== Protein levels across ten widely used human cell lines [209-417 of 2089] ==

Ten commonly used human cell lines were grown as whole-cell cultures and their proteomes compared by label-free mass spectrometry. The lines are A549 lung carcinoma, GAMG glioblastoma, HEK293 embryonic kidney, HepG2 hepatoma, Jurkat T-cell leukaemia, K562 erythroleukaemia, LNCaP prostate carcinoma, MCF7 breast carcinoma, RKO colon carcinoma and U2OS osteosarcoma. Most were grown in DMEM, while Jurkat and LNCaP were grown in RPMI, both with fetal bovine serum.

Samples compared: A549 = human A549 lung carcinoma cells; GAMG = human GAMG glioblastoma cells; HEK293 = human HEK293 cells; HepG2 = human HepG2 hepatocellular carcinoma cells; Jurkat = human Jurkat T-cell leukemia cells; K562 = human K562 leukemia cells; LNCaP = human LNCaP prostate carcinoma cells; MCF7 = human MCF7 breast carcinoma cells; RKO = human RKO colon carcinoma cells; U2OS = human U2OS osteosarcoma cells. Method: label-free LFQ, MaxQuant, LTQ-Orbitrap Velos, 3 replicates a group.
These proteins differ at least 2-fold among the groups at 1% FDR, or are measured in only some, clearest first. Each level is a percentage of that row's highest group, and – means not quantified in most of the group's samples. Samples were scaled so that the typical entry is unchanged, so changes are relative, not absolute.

gene,protein,A549,GAMG,HEK293,HepG2,Jurkat,K562,LNCaP,MCF7,RKO,U2OS
HSD17B11,Estradiol 17-beta-dehydrogenase 11,33,14,14,100,21,56,5,1,45,54
LMCD1,LIM and cysteine-rich domains protein 1,46,7,6,8,<1,<1,2,1,<1,100
CPLX2,Complexin-2,100,–,–,2,–,–,–,–,<1,–
CTBS,Di-N-acetylchitobiase,<1,2,<1,10,18,–,100,<1,<1,1
CAPG,Macrophage-capping protein,13,29,3,10,100,1,<1,15,20,6
LGALS1,Galectin-1,90,100,2,51,2,30,<1,17,50,67
PDGFRB,Platelet-derived growth factor receptor beta,–,100,<1,<1,<1,<1,2,1,1,29
SERPINB5,Serpin B5,<1,<1,<1,3,<1,2,100,4,2,10
MGST1,Microsomal glutathione S-transferase 1,69,84,<1,61,–,14,100,21,84,3
EPHX2,Bifunctional epoxide hydrolase 2,6,<1,4,22,46,38,100,1,2,1
P3H2,Prolyl 3-hydroxylase 2,2,100,<1,<1,<1,<1,<1,1,<1,6
NQO1,NAD(P)H dehydrogenase [quinone] 1,100,36,<1,67,<1,7,12,18,13,10
CNN1,Calponin-1,<1,7,<1,<1,<1,<1,<1,3,–,100
POGLUT3,Protein O-glucosyltransferase 3,5,51,100,51,<1,18,<1,12,7,16
CTNND1,Catenin delta-1,100,57,33,61,<1,12,67,24,8,34
LAMA5,Laminin subunit alpha-5,30,1,<1,100,<1,<1,2,3,<1,2
ADGRG6,Adhesion G-protein coupled receptor G6,3,<1,<1,5,–,<1,38,100,1,–
IFT27,Intraflagellar transport protein 27 homolog,28,19,72,1,28,<1,100,43,23,31
HTATIP2,Protein HTATIP2,100,22,7,1,<1,34,1,33,13,30
SARDH,"Sarcosine dehydrogenase, mitochondrial",<1,5,<1,100,2,<1,<1,<1,1,3
SYNM,Synemin,27,100,<1,2,<1,<1,<1,<1,–,<1
UGDH,UDP-glucose 6-dehydrogenase,67,8,7,100,2,3,12,19,13,8
LAMB1,Laminin subunit beta-1,58,79,12,100,4,7,2,15,5,8
ELMO1,Engulfment and cell motility protein 1,1,1,2,<1,100,<1,<1,<1,1,1
FARP1,"FERM, ARHGEF and pleckstrin domain-containing protein 1",3,1,7,100,<1,<1,10,3,3,3
MPP1,55 kDa erythrocyte membrane protein,<1,15,7,<1,16,100,<1,<1,<1,2
HID1,Protein HID1,<1,3,<1,2,1,1,60,100,3,5
GPD2,"Glycerol-3-phosphate dehydrogenase, mitochondrial",60,31,60,3,2,54,49,80,100,65
CA8,Carbonic anhydrase-related protein,7,13,42,2,100,92,1,<1,<1,6
CSRP1,Cysteine and glycine-rich protein 1,100,71,19,9,23,2,39,47,25,73
SMARCA1,SWI/SNF-related matrix-associated actin-dependent regulator of chromatin subfamily A member 1,67,76,44,100,3,6,1,1,<1,69
HMGCS1,"Hydroxymethylglutaryl-CoA synthase, cytoplasmic",36,100,31,21,23,48,4,23,1,58
NID1,Nidogen-1,<1,–,–,100,<1,<1,–,<1,2,<1
TAGLN2,Transgelin-2,57,100,26,2,25,16,11,43,11,80
ABCC3,ATP-binding cassette sub-family C member 3,100,1,<1,<1,<1,<1,<1,22,<1,2
GALNT3,Polypeptide N-acetylgalactosaminyltransferase 3,<1,<1,<1,4,1,<1,100,46,2,<1
TPM1,Tropomyosin alpha-1 chain,100,22,2,2,<1,1,<1,4,<1,4
FLNA,Filamin-A,68,100,12,10,14,16,3,20,17,46
TES,Testin,37,3,100,57,1,15,45,18,49,2
HSPB1,Heat shock protein beta-1,82,100,6,32,2,62,24,90,63,32
FANCI,Fanconi anemia group I protein,73,26,75,3,100,85,2,47,32,48
ARVCF,Splicing regulator ARVCF,<1,7,2,2,4,11,100,5,5,47
DGKA,Diacylglycerol kinase alpha,5,10,2,<1,100,1,<1,<1,15,7
BDH1,"D-beta-hydroxybutyrate dehydrogenase, mitochondrial",3,2,17,37,16,2,100,45,66,2
TP53,Cellular tumor antigen p53,–,–,100,–,–,<1,<1,<1,<1,<1
HNMT,Histamine N-methyltransferase,–,<1,<1,100,<1,–,–,<1,<1,1
MRC2,C-type mannose receptor 2,27,8,1,–,8,<1,<1,1,2,100
MYEF2,Myelin expression factor 2,25,1,11,8,70,<1,100,16,2,21
ZCCHC3,Zinc finger CCHC domain-containing protein 3,<1,<1,5,100,6,12,<1,<1,6,3
SERPINF1,Pigment epithelium-derived factor,<1,–,<1,100,1,25,<1,<1,<1,2
HMGN5,High mobility group nucleosome-binding domain-containing protein 5,1,<1,38,1,41,37,100,2,21,24
PON2,Serum paraoxonase/arylesterase 2,100,56,4,52,<1,3,36,33,20,19
THBS1,Thrombospondin-1,1,100,<1,4,15,4,4,1,<1,41
ACOT9,"Acyl-coenzyme A thioesterase 9, mitochondrial",59,100,11,27,1,12,47,26,27,19
CDK6,Cyclin-dependent kinase 6,26,28,20,23,100,78,1,3,15,23
ACOT1,Acyl-coenzyme A thioesterase 1,31,15,7,100,2,1,76,3,14,21
ALDH3A2,Aldehyde dehydrogenase family 3 member A2,83,14,17,53,18,<1,100,42,14,8
IGF2BP2,Insulin-like growth factor 2 mRNA-binding protein 2,3,49,69,100,<1,17,<1,<1,50,42
TIGAR,"Fructose-2,6-bisphosphatase TIGAR",21,12,18,53,14,<1,7,28,71,100
ARG2,"Arginase-2, mitochondrial",–,<1,14,34,<1,<1,100,2,3,10
RBM3,RNA-binding protein 3,100,38,73,5,10,24,11,36,<1,21
MYH10,Myosin-10,41,43,74,69,75,100,73,19,2,34
ZNF185,Zinc finger protein 185,93,29,<1,1,2,<1,1,65,6,100
P4HA2,Prolyl 4-hydroxylase subunit alpha-2,15,100,14,8,<1,4,4,6,<1,54
ALDH1B1,"Aldehyde dehydrogenase X, mitochondrial",11,13,3,100,<1,4,17,4,14,8
ISG15,Ubiquitin-like protein ISG15,1,100,<1,12,57,3,16,48,65,4
LGALS3,Galectin-3,41,100,5,24,2,<1,1,88,9,33
MKI67,Proliferation marker protein Ki-67,100,24,74,6,81,100,4,50,12,77
ASGR1,Asialoglycoprotein receptor 1,–,–,<1,100,–,<1,<1,–,<1,–
COL12A1,Collagen alpha-1(XII) chain,3,19,<1,1,2,2,18,1,1,100
GPT2,Alanine aminotransferase 2,<1,2,10,100,1,<1,46,20,11,10
SUSD2,Sushi domain-containing protein 2,100,<1,–,<1,–,–,1,<1,–,–
PLEC,Plectin,100,63,5,13,5,5,8,37,8,76
SH3BP4,SH3 domain-binding protein 4,10,100,<1,14,<1,4,1,5,11,40
ORF1,,3,1,4,<1,<1,<1,28,100,2,35
CD3E,T-cell surface glycoprotein CD3 epsilon chain,–,–,–,–,100,<1,–,–,–,–
PRUNE2,Protein prune homolog 2,3,100,1,2,<1,<1,91,2,1,2
SERPINB1,Leukocyte elastase inhibitor,68,16,14,100,<1,60,1,20,25,10
RUNX1,Runt-related transcription factor 1,<1,1,<1,<1,100,1,<1,2,<1,<1
CKMT1A,"Creatine kinase U-type, mitochondrial",2,2,30,<1,<1,3,100,15,8,2
HPGD,15-hydroxyprostaglandin dehydrogenase [NAD(+)],100,–,–,–,<1,<1,–,<1,–,–
ATAD3B,ATPase family AAA domain-containing protein 3B,<1,14,15,34,4,49,14,–,100,10
RPL22,Large ribosomal subunit protein eL22,50,62,65,83,31,100,<1,55,54,73
BCAM,Basal cell adhesion molecule,14,2,2,100,<1,<1,8,2,3,21
ST1A5,"cDNA FLJ37450 fis, clone BRAWH2010354, highly similar to Monoamine-sulfating phenol sulfotransferase (EC 2.8.2.1)",9,2,5,100,<1,2,2,10,<1,2
GK/GK3,Glycerol kinase,<1,7,8,100,5,1,7,1,2,<1
EVL,Ena/VASP-like protein,<1,<1,1,<1,100,<1,<1,<1,<1,<1
ACP3,Prostatic acid phosphatase,–,<1,–,–,–,<1,100,<1,–,–
TOP2A,DNA topoisomerase 2-alpha,83,17,37,8,87,100,2,28,10,32
MC1R,Melanocyte-stimulating hormone receptor,100,53,6,39,3,4,1,30,6,31
ARSB,Arylsulfatase B,2,2,<1,100,<1,–,6,<1,1,1
PRKD1,Serine/threonine-protein kinase D1,6,8,12,<1,3,2,100,5,1,5
ITGA2,Integrin alpha-2,45,67,11,100,3,2,61,70,5,37
EHHADH,Peroxisomal bifunctional enzyme,11,1,10,100,<1,8,<1,5,2,3
PAGE2B/PAGE2,Putative G antigen family E member 3,<1,<1,<1,<1,–,<1,–,<1,<1,100
INPP4B,Inositol polyphosphate 4-phosphatase type II,8,<1,<1,<1,<1,3,13,100,2,4
IDH2,"Isocitrate dehydrogenase [NADP], mitochondrial",17,36,9,51,100,3,59,30,4,4
CA12,Carbonic anhydrase 12,100,<1,<1,–,–,–,<1,35,<1,<1
TRIM71,E3 ubiquitin-protein ligase TRIM71,–,–,–,100,<1,–,<1,<1,1,–
IGF2BP3,Insulin-like growth factor 2 mRNA-binding protein 3,100,49,41,72,32,89,18,<1,30,5
LCP1,Plastin-2,20,8,13,4,100,23,6,2,23,1
DGLUCY,"D-glutamate cyclase, mitochondrial",<1,–,<1,22,5,2,100,<1,2,<1
MMP14,Matrix metalloproteinase-14,<1,81,<1,2,3,–,3,–,5,100
METAP2,Methionine aminopeptidase 2,87,26,91,20,10,100,3,37,1,22
PTGFRN,Prostaglandin F2 receptor negative regulator,6,100,13,5,2,3,65,44,2,12
SORT1,Sortilin,1,8,27,49,36,100,2,63,2,16
SYNC,Syncoilin,<1,100,<1,–,–,–,–,<1,–,2
MACROH2A2,Core histone macro-H2A.2,26,19,56,76,8,<1,100,26,49,13
GSN,Gelsolin,23,100,9,58,28,3,10,76,55,93
SMPDL3B,Acid sphingomyelinase-like phosphodiesterase 3b,1,–,12,3,5,2,100,32,3,26
TRIM47,E3 ubiquitin-protein ligase TRIM47,35,100,1,18,–,3,1,2,2,7
SPTBN1,"Spectrin beta chain, non-erythrocytic 1",92,34,34,100,78,18,3,12,8,44
CRYBG1,Beta/gamma crystallin domain-containing protein 1,1,100,1,3,97,5,3,11,4,1
PDLIM1,PDZ and LIM domain protein 1,83,100,52,52,11,43,6,4,1,9
TMT1A,Thiol S-methyltransferase TMT1A,<1,2,2,58,1,2,100,1,<1,<1
SERPINB8,Serpin B8,8,4,<1,5,98,5,2,1,100,97
DST,Dystonin,52,39,18,13,1,2,2,9,12,100
AGPS,"Alkyldihydroxyacetonephosphate synthase, peroxisomal",98,100,71,23,50,72,41,1,51,60
LOXL2,Lysyl oxidase homolog 2,12,100,<1,<1,1,–,<1,<1,<1,<1
SLFN5,Schlafen family member 5,–,17,<1,<1,100,1,11,1,54,3
FTCD,Formimidoyltransferase-cyclodeaminase,–,–,<1,100,2,–,<1,<1,1,<1
OSBPL3,Oxysterol-binding protein-related protein 3,31,38,37,43,36,100,3,1,25,52
PRDM10,PR domain zinc finger protein 10,3,1,2,100,<1,<1,1,<1,<1,<1
AHNAK,Neuroblast differentiation-associated protein AHNAK,55,100,7,17,3,19,8,34,30,86
MTUS1,Microtubule-associated tumor suppressor 1,100,1,2,14,<1,–,2,<1,–,7
LGALS9/LGALS9B,Galectin-9,–,–,–,–,100,–,–,–,–,<1
PRAME,Melanoma antigen preferentially expressed in tumors,2,<1,<1,<1,<1,100,<1,<1,1,23
CLPTM1,Putative lipid scramblase CLPTM1,100,16,10,5,6,9,<1,17,3,32
PDE5A,"cGMP-specific 3',5'-cyclic phosphodiesterase",–,100,<1,–,–,–,<1,<1,–,<1
IKBIP,Inhibitor of nuclear factor kappa-B kinase-interacting protein,81,64,20,100,1,9,4,24,9,81
NRP1,Neuropilin-1,20,24,2,<1,<1,<1,100,4,1,<1
INF2,Inverted formin-2,100,48,12,18,18,3,5,56,7,23
TRIP10,Cdc42-interacting protein 4,26,57,19,100,2,42,5,6,45,30
S100A16,Protein S100-A16,39,6,–,3,–,–,2,100,93,17
PDK1,"[Pyruvate dehydrogenase (acetyl-transferring)] kinase isozyme 1, mitochondrial",2,37,11,2,47,5,100,2,48,1
ST6GAL1,"Beta-galactoside alpha-2,6-sialyltransferase 1",–,<1,<1,100,<1,–,–,–,1,<1
NMRAL1,NmrA-like family domain-containing protein 1,11,7,<1,7,16,8,100,49,6,1
ARHGAP4,Rho GTPase-activating protein 4,–,<1,<1,<1,100,<1,–,–,–,–
LPXN,Leupaxin,<1,<1,<1,<1,100,<1,1,<1,<1,<1
MYO1D,Unconventional myosin-Id,2,2,96,92,11,59,100,77,4,15
ECHDC1,Ethylmalonyl-CoA decarboxylase,10,37,19,78,49,26,1,6,100,28
KIF11,Kinesin-like protein KIF11,64,20,84,6,98,100,3,53,30,77
ECI1,"Enoyl-CoA delta isomerase 1, mitochondrial",15,30,15,96,<1,14,100,22,21,16
MET,Hepatocyte growth factor receptor,47,100,1,3,1,–,1,3,3,2
TGFBR2,TGF-beta receptor type-2,4,2,<1,100,<1,1,–,–,–,1
EPHA2,Ephrin type-A receptor 2,53,100,8,29,3,1,6,11,35,33
FMNL2,Formin-like protein 2,17,58,14,100,2,3,5,3,8,5
AXL,Tyrosine-protein kinase receptor UFO,23,100,<1,3,1,2,3,1,13,40
MYO1E,Unconventional myosin-Ie,100,67,18,10,1,1,7,6,11,10
ST3GAL1,"CMP-N-acetylneuraminate-beta-galactosamide-alpha-2,3-sialyltransferase 1",<1,–,<1,2,1,–,100,2,2,3
LPP,Lipoma-preferred partner,83,100,18,35,13,2,79,59,24,85
STMN1,Stathmin,14,13,39,5,100,92,<1,6,5,44
KIT,Mast/stem cell growth factor receptor Kit,–,100,<1,2,<1,1,2,–,–,–
SEC63,Translocation protein SEC63 homolog,30,31,24,100,16,19,75,34,<1,29
HLA-E,"HLA class I histocompatibility antigen, alpha chain E",4,100,2,2,40,<1,1,43,60,2
COL5A1,Collagen alpha-1(V) chain,3,100,<1,5,<1,–,–,<1,–,9
BPHL,Serine hydrolase BPHL,17,14,6,38,4,1,100,23,9,<1
NUDT19,Acyl-coenzyme A diphosphatase NUDT19,7,9,14,4,<1,5,100,4,25,2
SLC4A2,Anion exchange protein 2,100,17,3,7,<1,13,29,25,28,5
ITGB4,Integrin beta-4,100,53,<1,<1,<1,1,4,23,2,2
PARP4,Protein mono-ADP-ribosyltransferase PARP4,42,100,5,8,1,<1,3,9,10,39
NAPRT,Nicotinate phosphoribosyltransferase,<1,<1,16,–,4,34,100,4,79,2
HSPA4L,Heat shock 70 kDa protein 4L,39,8,100,91,36,68,12,48,85,1
CNN2,Calponin-2,100,83,3,28,53,5,<1,22,28,17
CTH,Cystathionine gamma-lyase,1,5,18,100,4,8,45,3,41,10
CXADR,Coxsackievirus and adenovirus receptor,9,3,33,100,7,–,2,<1,1,31
PFKM,"ATP-dependent 6-phosphofructokinase, muscle type",12,16,14,1,1,9,48,18,100,21
PTPRK,Receptor-type tyrosine-protein phosphatase kappa,22,100,3,30,56,<1,<1,22,3,11
DSP,Desmoplakin,96,27,83,100,6,3,43,93,5,12
AK1,Adenylate kinase isoenzyme 1,18,45,35,45,<1,19,36,32,100,25
MMAA,"Methylmalonic aciduria type A protein, mitochondrial",–,3,<1,1,14,1,100,1,3,2
AADAT,"Kynurenine/alpha-aminoadipate aminotransferase, mitochondrial",<1,<1,<1,2,<1,<1,100,<1,1,2
SLC27A2,Long-chain fatty acid transport protein 2,100,3,17,26,5,17,20,11,20,<1
BIN1,Myc box-dependent-interacting protein 1,41,100,7,4,20,<1,39,7,55,83
UBA7,Ubiquitin-like modifier-activating enzyme 7,–,100,–,1,2,<1,<1,2,1,<1
PGM1,Phosphoglucomutase-1,39,67,45,100,57,2,55,7,24,38
CIP2A,Protein CIP2A,26,28,85,2,24,54,3,43,17,100
PECR,Peroxisomal trans-2-enoyl-CoA reductase,5,1,4,100,3,–,23,1,<1,<1
EVPL,Envoplakin,2,<1,<1,2,<1,<1,6,100,<1,<1
RRAS,Ras-related protein R-Ras,40,100,<1,1,10,<1,5,2,4,29
SDSL,Serine dehydratase-like,17,100,7,2,1,3,77,53,41,6
GLRX,Glutaredoxin-1,8,11,<1,58,21,–,2,1,100,32
SPTAN1,"Spectrin alpha chain, non-erythrocytic 1",100,41,30,98,84,5,16,18,9,48
CTPS2,CTP synthase 2,48,47,72,65,2,44,100,73,28,9
UBE2S,Ubiquitin-conjugating enzyme E2 S,26,11,39,2,34,100,4,25,92,57
ABHD12,Lysophosphatidylserine lipase ABHD12,21,100,3,18,16,2,9,11,12,3
ATRX,Transcriptional regulator ATRX,73,89,62,24,45,19,100,50,14,3
PECAM1,Platelet endothelial cell adhesion molecule,2,<1,1,<1,100,1,1,2,5,1
THNSL1,Threonine synthase-like 1,17,6,3,5,20,17,100,25,75,4
ACAA2,"3-ketoacyl-CoA thiolase, mitochondrial",20,20,14,100,18,4,2,18,41,40
SAMHD1,Deoxynucleoside triphosphate triphosphohydrolase SAMHD1,11,73,59,100,2,6,21,15,37,20
ACADS,"Short-chain specific acyl-CoA dehydrogenase, mitochondrial",2,14,3,34,43,3,100,3,43,2
PLA2G4A,Cytosolic phospholipase A2,100,<1,11,<1,1,13,<1,<1,5,2
ICAM1,Intercellular adhesion molecule 1,1,2,<1,100,<1,14,2,2,7,<1
UACA,Uveal autoantigen with coiled-coil domains and ankyrin repeats,100,49,5,2,5,<1,12,9,<1,17
DCXR,L-xylulose reductase,4,2,26,59,19,14,100,27,2,4
GIMAP1,GTPase IMAP family member 1,–,–,<1,–,100,<1,–,<1,–,–
MYLK,"Myosin light chain kinase, smooth muscle",15,100,1,4,2,<1,1,<1,2,6
PIR,Pirin,97,100,26,11,<1,5,17,25,3,15
SLFN11,Schlafen family member 11,<1,4,100,2,25,–,2,2,4,2
SIPA1L3,Signal-induced proliferation-associated 1-like protein 3,100,<1,<1,<1,<1,<1,<1,<1,<1,<1
ITK,Tyrosine-protein kinase ITK/TSK,–,<1,<1,1,100,<1,<1,1,1,–
RHPN2,Rhophilin-2,77,2,1,8,2,19,44,100,10,21
HDAC6,Protein deacetylase HDAC6,13,41,18,33,100,15,26,12,<1,52
NCEH1,Neutral cholesterol ester hydrolase 1,50,100,2,61,6,2,5,13,10,8
ASPH,Aspartyl/asparaginyl beta-hydroxylase,100,17,7,22,4,1,23,10,13,15
CD151,CD151 antigen,90,100,5,15,<1,10,18,22,12,79
PDE4D,"3',5'-cyclic-AMP phosphodiesterase 4D",100,2,3,4,<1,2,3,6,<1,3
CAVIN2,Caveolae-associated protein 2,76,–,<1,5,–,100,–,<1,–,81